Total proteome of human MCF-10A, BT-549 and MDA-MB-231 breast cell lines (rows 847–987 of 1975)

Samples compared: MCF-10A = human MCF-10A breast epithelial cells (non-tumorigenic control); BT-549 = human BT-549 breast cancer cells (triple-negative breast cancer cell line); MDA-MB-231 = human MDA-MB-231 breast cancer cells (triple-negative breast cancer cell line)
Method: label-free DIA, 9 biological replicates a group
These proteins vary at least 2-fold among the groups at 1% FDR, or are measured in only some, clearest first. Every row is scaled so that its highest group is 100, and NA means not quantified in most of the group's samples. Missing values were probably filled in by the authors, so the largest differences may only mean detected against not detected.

TOMM22 (Mitochondrial import receptor subunit TOM22 homolog): MCF-10A = 100, BT-549 = 38, MDA-MB-231 = 31; ME2 (NAD-dependent malic enzyme, mitochondrial): MCF-10A = 100, BT-549 = 52, MDA-MB-231 = 35; UROD (Uroporphyrinogen decarboxylase): MCF-10A = 28, BT-549 = 55, MDA-MB-231 = 100; DIAPH1 (Protein diaphanous homolog 1): MCF-10A = 100, BT-549 = 40, MDA-MB-231 = 71; PARD6B (Partitioning defective 6 homolog beta): MCF-10A = 17, BT-549 = 11, MDA-MB-231 = 100; MRPL37 (Large ribosomal subunit protein mL37): MCF-10A = 100, BT-549 = 25, MDA-MB-231 = 30; OSBPL3 (Oxysterol-binding protein-related protein 3): MCF-10A = 12, BT-549 = 7, MDA-MB-231 = 100; DHCR7 (7-dehydrocholesterol reductase): MCF-10A = 100, BT-549 = 66, MDA-MB-231 = 37; COL4A2 (Collagen alpha-2(IV) chain): MCF-10A = 28, BT-549 = 100, MDA-MB-231 = 18; NDUFA4 (Cytochrome c oxidase subunit NDUFA4): MCF-10A = 100, BT-549 = 78, MDA-MB-231 = 37; PLP2 (Proteolipid protein 2): MCF-10A = 43, BT-549 = 33, MDA-MB-231 = 100; ANXA2 (Annexin A2): MCF-10A = 100, BT-549 = 43, MDA-MB-231 = 59; SHMT2 (Serine hydroxymethyltransferase, mitochondrial): MCF-10A = 100, BT-549 = 43, MDA-MB-231 = 44; ACTN4 (Alpha-actinin-4): MCF-10A = 44, BT-549 = 72, MDA-MB-231 = 100; NHERF1 (Na(+)/H(+) exchange regulatory cofactor NHE-RF1): MCF-10A = 57, BT-549 = 33, MDA-MB-231 = 100; ALDH9A1 (4-trimethylaminobutyraldehyde dehydrogenase): MCF-10A = 100, BT-549 = 41, MDA-MB-231 = 67; BAZ1B (Tyrosine-protein kinase BAZ1B): MCF-10A = 7, BT-549 = 100, MDA-MB-231 = 39.
TWF2 (Twinfilin-2): MCF-10A = 29, BT-549 = 100, MDA-MB-231 = 35; IGF2R (Cation-independent mannose-6-phosphate receptor): MCF-10A = 38, BT-549 = 100, MDA-MB-231 = 46; NDUFS4 (NADH dehydrogenase [ubiquinone] iron-sulfur protein 4, mitochondrial): MCF-10A = 100, BT-549 = 42, MDA-MB-231 = 27; MAP7D3 (MAP7 domain-containing protein 3): MCF-10A = 11, BT-549 = 100, MDA-MB-231 = 37; AGFG1 (Arf-GAP domain and FG repeat-containing protein 1): MCF-10A = 44, BT-549 = 100, MDA-MB-231 = 32; FBL (rRNA 2'-O-methyltransferase fibrillarin): MCF-10A = 100, BT-549 = 73, MDA-MB-231 = 39; CD44 (CD44 antigen): MCF-10A = 37, BT-549 = 100, MDA-MB-231 = 57; GAMT (Guanidinoacetate N-methyltransferase): MCF-10A = 14, BT-549 = 11, MDA-MB-231 = 100; STMN3 (Stathmin-3): MCF-10A = 14, BT-549 = 100, MDA-MB-231 = 24; GRPEL1 (GrpE protein homolog 1, mitochondrial): MCF-10A = 100, BT-549 = 43, MDA-MB-231 = 38; NUDT4B/NUDT4 (Diphosphoinositol polyphosphate phosphohydrolase NUDT4B): MCF-10A = 18, BT-549 = 100, MDA-MB-231 = 36; MRPL15 (Large ribosomal subunit protein uL15m): MCF-10A = 100, BT-549 = 27, MDA-MB-231 = 25; SCARB1 (Scavenger receptor class B member 1): MCF-10A = 100, BT-549 = 26, MDA-MB-231 = 9; CTNNA1 (Catenin alpha-1): MCF-10A = 94, BT-549 = 100, MDA-MB-231 = 39; GFPT1 (Glutamine--fructose-6-phosphate aminotransferase [isomerizing] 1): MCF-10A = 43, BT-549 = 35, MDA-MB-231 = 100; LRP1 (Prolow-density lipoprotein receptor-related protein 1): MCF-10A = 36, BT-549 = 100, MDA-MB-231 = 20; HIBADH (3-hydroxyisobutyrate dehydrogenase, mitochondrial): MCF-10A = 100, BT-549 = 37, MDA-MB-231 = 87.
AASS (Alpha-aminoadipic semialdehyde synthase, mitochondrial): MCF-10A = 100, BT-549 = 13, MDA-MB-231 = 56; L3HYPDH (Trans-3-hydroxy-L-proline dehydratase): MCF-10A = 18, BT-549 = 100, MDA-MB-231 = 12; WDR18 (WD repeat-containing protein 18): MCF-10A = 100, BT-549 = 41, MDA-MB-231 = 30; IRAK1 (Interleukin-1 receptor-associated kinase 1): MCF-10A = 7, BT-549 = 100, MDA-MB-231 = 10; AARS1 (Alanine--tRNA ligase, cytoplasmic): MCF-10A = 73, BT-549 = 100, MDA-MB-231 = 42; HIBCH (3-hydroxyisobutyryl-CoA hydrolase, mitochondrial): MCF-10A = 100, BT-549 = 23, MDA-MB-231 = 25; HUWE1 (E3 ubiquitin-protein ligase HUWE1): MCF-10A = 39, BT-549 = 57, MDA-MB-231 = 100; PHB2 (Prohibitin-2): MCF-10A = 100, BT-549 = 44, MDA-MB-231 = 45; ARFGAP3 (ADP-ribosylation factor GTPase-activating protein 3): MCF-10A = 5, BT-549 = 100, MDA-MB-231 = 100; RBPJ (Recombining binding protein suppressor of hairless): MCF-10A = 8, BT-549 = 34, MDA-MB-231 = 100; RSL1D1 (Ribosomal L1 domain-containing protein 1): MCF-10A = 100, BT-549 = 45, MDA-MB-231 = 39; NDRG3 (Protein NDRG3): MCF-10A = 17, BT-549 = 100, MDA-MB-231 = 83; SSBP1 (Single-stranded DNA-binding protein, mitochondrial): MCF-10A = 100, BT-549 = 47, MDA-MB-231 = 39; PDS5B (Sister chromatid cohesion protein PDS5 homolog B): MCF-10A = 21, BT-549 = 100, MDA-MB-231 = 50; ARHGEF1 (Rho guanine nucleotide exchange factor 1): MCF-10A = 85, BT-549 = 29, MDA-MB-231 = 100; IVD (Isovaleryl-CoA dehydrogenase, mitochondrial): MCF-10A = 100, BT-549 = 14, MDA-MB-231 = 38; SAMHD1 (Deoxynucleoside triphosphate triphosphohydrolase SAMHD1): MCF-10A = 10, BT-549 = 56, MDA-MB-231 = 100.
LPCAT1 (Lysophosphatidylcholine acyltransferase 1): MCF-10A = 21, BT-549 = 100, MDA-MB-231 = 35; IMMT (MICOS complex subunit MIC60): MCF-10A = 100, BT-549 = 43, MDA-MB-231 = 59; MORF4L1 (Mortality factor 4-like protein 1): MCF-10A = 13, BT-549 = 12, MDA-MB-231 = 100; TARS2 (Threonine--tRNA ligase, mitochondrial): MCF-10A = 100, BT-549 = 17, MDA-MB-231 = 13; ENPP1 (Ectonucleotide pyrophosphatase/phosphodiesterase family member 1): MCF-10A = 12, BT-549 = 15, MDA-MB-231 = 100; PITRM1 (Presequence protease, mitochondrial): MCF-10A = 100, BT-549 = 41, MDA-MB-231 = 35; RRAS (Ras-related protein R-Ras): MCF-10A = 16, BT-549 = 100, MDA-MB-231 = 93; HAT1 (Histone acetyltransferase type B catalytic subunit): MCF-10A = 32, BT-549 = 100, MDA-MB-231 = 99; SQSTM1 (Sequestosome-1): MCF-10A = 33, BT-549 = 100, MDA-MB-231 = 74; SLC38A1 (Sodium-coupled neutral amino acid symporter 1): MCF-10A = 100, BT-549 = 21, MDA-MB-231 = 15; MRPS21 (Small ribosomal subunit protein bS21m): MCF-10A = 100, BT-549 = 33, MDA-MB-231 = 21; SIPA1 (Signal-induced proliferation-associated protein 1): MCF-10A = 100, BT-549 = 36, MDA-MB-231 = 59; PFKM (ATP-dependent 6-phosphofructokinase, muscle type): MCF-10A = 100, BT-549 = 28, MDA-MB-231 = 42; VCL (Vinculin): MCF-10A = 48, BT-549 = 100, MDA-MB-231 = 94; HEXA (Beta-hexosaminidase subunit alpha): MCF-10A = 100, BT-549 = 9, MDA-MB-231 = 29; ALDH1B1 (Aldehyde dehydrogenase X, mitochondrial): MCF-10A = 100, BT-549 = 58, MDA-MB-231 = 32; SETD7 (Histone-lysine N-methyltransferase SETD7): MCF-10A = 56, BT-549 = 9, MDA-MB-231 = 100.
RAPH1 (Ras-associated and pleckstrin homology domains-containing protein 1): MCF-10A = 21, BT-549 = 33, MDA-MB-231 = 100; HEXB (Beta-hexosaminidase subunit beta): MCF-10A = 100, BT-549 = 34, MDA-MB-231 = 30; PRDX3 (Thioredoxin-dependent peroxide reductase, mitochondrial): MCF-10A = 100, BT-549 = 38, MDA-MB-231 = 96; DNAJA3 (DnaJ homolog subfamily A member 3, mitochondrial): MCF-10A = 100, BT-549 = 41, MDA-MB-231 = 29; SORD (Sorbitol dehydrogenase): MCF-10A = 100, BT-549 = 32, MDA-MB-231 = 57; LRPAP1 (Alpha-2-macroglobulin receptor-associated protein): MCF-10A = 12, BT-549 = 100, MDA-MB-231 = 26; NCLN (BOS complex subunit NCLN): MCF-10A = 100, BT-549 = 62, MDA-MB-231 = 35; NSDHL (Sterol-4-alpha-carboxylate 3-dehydrogenase, decarboxylating): MCF-10A = 47, BT-549 = 100, MDA-MB-231 = 37; TOP1 (DNA topoisomerase 1): MCF-10A = 100, BT-549 = 44, MDA-MB-231 = 61; PDIA6 (Protein disulfide-isomerase A6): MCF-10A = 100, BT-549 = 76, MDA-MB-231 = 40; ADAM15 (Disintegrin and metalloproteinase domain-containing protein 15): MCF-10A = 100, BT-549 = 17, MDA-MB-231 = 15; ENO2 (Gamma-enolase): MCF-10A = 9, BT-549 = 32, MDA-MB-231 = 100; TMSB4X (Thymosin beta-4): MCF-10A = 32, BT-549 = 100, MDA-MB-231 = 89; CSDE1 (Cold shock domain-containing protein E1): MCF-10A = 45, BT-549 = 33, MDA-MB-231 = 100; VAT1 (Synaptic vesicle membrane protein VAT-1 homolog): MCF-10A = 41, BT-549 = 100, MDA-MB-231 = 98; XPO7 (Exportin-7): MCF-10A = 50, BT-549 = 100, MDA-MB-231 = 35; CEBPB (CCAAT/enhancer-binding protein beta): MCF-10A = 100, BT-549 = 46, MDA-MB-231 = 13.
PPP2R5D (Serine/threonine-protein phosphatase 2A 56 kDa regulatory subunit delta isoform): MCF-10A = 23, BT-549 = 48, MDA-MB-231 = 100; LAGE3 (EKC/KEOPS complex subunit LAGE3): MCF-10A = 25, BT-549 = 100, MDA-MB-231 = 93; ADO (2-aminoethanethiol dioxygenase): MCF-10A = 22, BT-549 = 46, MDA-MB-231 = 100; SVIL (Supervillin): MCF-10A = 16, BT-549 = 73, MDA-MB-231 = 100; SLC25A11 (Mitochondrial 2-oxoglutarate/malate carrier protein): MCF-10A = 100, BT-549 = 74, MDA-MB-231 = 34; ALDH2 (Aldehyde dehydrogenase, mitochondrial): MCF-10A = 3, BT-549 = 29, MDA-MB-231 = 100; NEU1 (Sialidase-1): MCF-10A = 11, BT-549 = 53, MDA-MB-231 = 100; OLA1 (Obg-like ATPase 1): MCF-10A = 93, BT-549 = 43, MDA-MB-231 = 100; PDIA4 (Protein disulfide-isomerase A4): MCF-10A = 76, BT-549 = 100, MDA-MB-231 = 47; RPN1 (Dolichyl-diphosphooligosaccharide--protein glycosyltransferase subunit 1): MCF-10A = 89, BT-549 = 100, MDA-MB-231 = 45; DPP9 (Dipeptidyl peptidase 9): MCF-10A = 54, BT-549 = 26, MDA-MB-231 = 100; CDKN2AIP (CDKN2A-interacting protein): MCF-10A = 50, BT-549 = 28, MDA-MB-231 = 100; ARHGDIA (Rho GDP-dissociation inhibitor 1): MCF-10A = 57, BT-549 = 37, MDA-MB-231 = 100; MRPL43 (Large ribosomal subunit protein mL43): MCF-10A = 100, BT-549 = 33, MDA-MB-231 = 26; ITCH (E3 ubiquitin-protein ligase Itchy homolog): MCF-10A = 17, BT-549 = 100, MDA-MB-231 = 99; POR (NADPH--cytochrome P450 reductase): MCF-10A = 48, BT-549 = 100, MDA-MB-231 = 33; CGAS (Cyclic GMP-AMP synthase): MCF-10A = 17, BT-549 = 28, MDA-MB-231 = 100.
NUB1 (NEDD8 ultimate buster 1): MCF-10A = 18, BT-549 = 16, MDA-MB-231 = 100; UBE2R2 (Ubiquitin-conjugating enzyme E2 R2): MCF-10A = 3, BT-549 = 83, MDA-MB-231 = 100; EMC8 (ER membrane protein complex subunit 8): MCF-10A = 100, BT-549 = 75, MDA-MB-231 = 26; SOAT1 (Sterol O-acyltransferase 1): MCF-10A = 16, BT-549 = 56, MDA-MB-231 = 100; SLC25A10 (Mitochondrial dicarboxylate carrier): MCF-10A = 74, BT-549 = 29, MDA-MB-231 = 100; BCS1L (Mitochondrial chaperone BCS1): MCF-10A = 100, BT-549 = 18, MDA-MB-231 = 10; FUT8 (Alpha-(1,6)-fucosyltransferase): MCF-10A = 20, BT-549 = 11, MDA-MB-231 = 100; EMC1 (ER membrane protein complex subunit 1): MCF-10A = 86, BT-549 = 100, MDA-MB-231 = 36; UQCR10 (Cytochrome b-c1 complex subunit 9): MCF-10A = 100, BT-549 = 37, MDA-MB-231 = 23; PRNP (Major prion protein): MCF-10A = 35, BT-549 = 32, MDA-MB-231 = 100; CCDC134 (Coiled-coil domain-containing protein 134): MCF-10A = 7, BT-549 = 100, MDA-MB-231 = 6; DNAJC10 (DnaJ homolog subfamily C member 10): MCF-10A = 100, BT-549 = 49, MDA-MB-231 = 30; PYM1 (Partner of Y14 and mago): MCF-10A = 100, BT-549 = 34, MDA-MB-231 = 37; PALM2AKAP2 (PALM2-AKAP2 fusion protein): MCF-10A = 26, BT-549 = 77, MDA-MB-231 = 100; MICAL1 ([F-actin]-monooxygenase MICAL1): MCF-10A = 17, BT-549 = 100, MDA-MB-231 = 23; QDPR (Dihydropteridine reductase): MCF-10A = 100, BT-549 = 14, MDA-MB-231 = 54; NDUFB5 (NADH dehydrogenase [ubiquinone] 1 beta subcomplex subunit 5, mitochondrial): MCF-10A = 100, BT-549 = 13, MDA-MB-231 = 9.
SHC1 (SHC-transforming protein 1): MCF-10A = 60, BT-549 = 100, MDA-MB-231 = 23; PDE1C (Dual specificity calcium/calmodulin-dependent 3',5'-cyclic nucleotide phosphodiesterase 1C): MCF-10A = 22, BT-549 = 100, MDA-MB-231 = 18; METAP2 (Methionine aminopeptidase 2): MCF-10A = 100, BT-549 = 14, MDA-MB-231 = 79; NHLRC2 (NHL repeat-containing protein 2): MCF-10A = 46, BT-549 = 18, MDA-MB-231 = 100; MRPS34 (Small ribosomal subunit protein mS34): MCF-10A = 100, BT-549 = 37, MDA-MB-231 = 34; CSRP2 (Cysteine and glycine-rich protein 2): MCF-10A = 19, BT-549 = 100, MDA-MB-231 = 31; IDH2 (Isocitrate dehydrogenase [NADP], mitochondrial): MCF-10A = 25, BT-549 = 100, MDA-MB-231 = 38; APRT (Adenine phosphoribosyltransferase): MCF-10A = 100, BT-549 = 38, MDA-MB-231 = 36; HPRT1 (Hypoxanthine-guanine phosphoribosyltransferase): MCF-10A = 38, BT-549 = 100, MDA-MB-231 = 75; BZW1 (eIF5-mimic protein 2): MCF-10A = 84, BT-549 = 40, MDA-MB-231 = 100; IRGQ (Immunity-related GTPase family Q protein): MCF-10A = 23, BT-549 = 25, MDA-MB-231 = 100; MRPL22 (Large ribosomal subunit protein uL22m): MCF-10A = 100, BT-549 = 26, MDA-MB-231 = 24; FERMT1 (Fermitin family homolog 1): MCF-10A = 100, BT-549 = 14, MDA-MB-231 = 18; NAP1L1 (Nucleosome assembly protein 1-like 1): MCF-10A = 28, BT-549 = 52, MDA-MB-231 = 100; GPX8 (Probable glutathione peroxidase 8): MCF-10A = 21, BT-549 = 100, MDA-MB-231 = 17; GCLC (Glutamate--cysteine ligase catalytic subunit): MCF-10A = 100, BT-549 = 8, MDA-MB-231 = 8; NCAPD2 (Condensin complex subunit 1): MCF-10A = 28, BT-549 = 50, MDA-MB-231 = 100.
ABHD12 (Lysophosphatidylserine lipase ABHD12): MCF-10A = 17, BT-549 = 84, MDA-MB-231 = 100; CEP55 (Centrosomal protein of 55 kDa): MCF-10A = 9, BT-549 = 16, MDA-MB-231 = 100; CCAR2 (Cell cycle and apoptosis regulator protein 2): MCF-10A = 54, BT-549 = 100, MDA-MB-231 = 40; NAT10 (RNA cytidine acetyltransferase): MCF-10A = 100, BT-549 = 29, MDA-MB-231 = 51; IGBP1 (Immunoglobulin-binding protein 1): MCF-10A = 30, BT-549 = 55, MDA-MB-231 = 100.